**Proteome of Candidatus Lokiarchaeum ossiferum enrichment cultures under heat and partner-inhibiting treatments**

Candidatus Lokiarchaeum ossiferum is an Asgard archaeon, a group thought to be the closest prokaryotic relatives of eukaryotes. It grows only in enrichment cultures with bacterial and archaeal partners, normally at 20 °C. Subcultures were kept for 96 h at 29 °C, or with one of three inhibitors meant to suppress particular partners. Bromoethanesulfonate blocks methyl-coenzyme M reductase in methanogens, molybdate inhibits sulfate-reducing bacteria, and gentamicin is an aminoglycoside that targets bacterial ribosomes. Spectra were searched against an L. ossiferum protein database only, so partner proteins were not identified.

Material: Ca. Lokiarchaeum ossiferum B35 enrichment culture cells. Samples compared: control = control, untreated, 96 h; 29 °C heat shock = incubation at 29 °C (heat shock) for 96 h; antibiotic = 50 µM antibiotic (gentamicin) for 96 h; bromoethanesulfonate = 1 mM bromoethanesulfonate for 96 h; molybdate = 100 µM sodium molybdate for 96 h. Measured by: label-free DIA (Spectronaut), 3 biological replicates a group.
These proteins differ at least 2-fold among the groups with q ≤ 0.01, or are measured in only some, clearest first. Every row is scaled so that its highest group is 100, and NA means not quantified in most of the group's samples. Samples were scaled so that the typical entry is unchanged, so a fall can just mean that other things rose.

GNAMCCOK_00415 (hypothetical protein): control = 77, 29 °C heat shock = 57, antibiotic = 100, bromoethanesulfonate = 80, molybdate = 2; GNAMCCOK_00266 (hypothetical protein): control = 4, 29 °C heat shock = 100, antibiotic = 5, bromoethanesulfonate = 4, molybdate = 4; GNAMCCOK_00267 (hypothetical protein): control = 3, 29 °C heat shock = 100, antibiotic = 4, bromoethanesulfonate = 6, molybdate = 3; GNAMCCOK_00268 (hypothetical protein): control = 4, 29 °C heat shock = 100, antibiotic = 5, bromoethanesulfonate = 7, molybdate = 5; GNAMCCOK_04604 (hypothetical protein): control = 52, 29 °C heat shock = 70, antibiotic = 100, bromoethanesulfonate = 82, molybdate = 5; GNAMCCOK_03344 (hypothetical protein): control = 62, 29 °C heat shock = 96, antibiotic = 93, bromoethanesulfonate = 100, molybdate = 8; GNAMCCOK_01667 (hypothetical protein): control = 6, 29 °C heat shock = 100, antibiotic = 11, bromoethanesulfonate = 14, molybdate = 10; GNAMCCOK_01665 (hypothetical protein): control = 8, 29 °C heat shock = 100, antibiotic = 12, bromoethanesulfonate = 14, molybdate = 8; GNAMCCOK_01666 (hypothetical protein): control = 14, 29 °C heat shock = 100, antibiotic = 15, bromoethanesulfonate = 16, molybdate = 10; GNAMCCOK_01511 (hypothetical protein): control = 28, 29 °C heat shock = 27, antibiotic = 32, bromoethanesulfonate = 30, molybdate = 100; GNAMCCOK_02054 (hypothetical protein): control = 91, 29 °C heat shock = 55, antibiotic = 100, bromoethanesulfonate = 91, molybdate = 22; GNAMCCOK_02019 (hypothetical protein): control = 96, 29 °C heat shock = 63, antibiotic = 97, bromoethanesulfonate = 100, molybdate = 45; GNAMCCOK_03823 (hypothetical protein): control = 85, 29 °C heat shock = 39, antibiotic = 85, bromoethanesulfonate = 100, molybdate = 57; GNAMCCOK_02520 (DNA polymerase II large subunit): control = 88, 29 °C heat shock = 46, antibiotic = 71, bromoethanesulfonate = 68, molybdate = 100.
GNAMCCOK_04825 (hypothetical protein): control = 85, 29 °C heat shock = 42, antibiotic = 82, bromoethanesulfonate = 91, molybdate = 100; GNAMCCOK_01976 (Exosome complex component Csl4): control = 89, 29 °C heat shock = 50, antibiotic = 100, bromoethanesulfonate = 97, molybdate = 96.

Neighbouring genes GNAMCCOK_00266–00268 and GNAMCCOK_01665–01667 rise together at 29 °C and stay low under the other conditions, consistent with co-regulated gene clusters responding to the higher temperature. Molybdate instead lowers GNAMCCOK_00415, 04604 and 03344 several-fold and raises GNAMCCOK_01511. Most of these are hypothetical proteins of unknown function, and because the cultures are mixed communities, some shifts may be indirect effects of inhibiting partner organisms.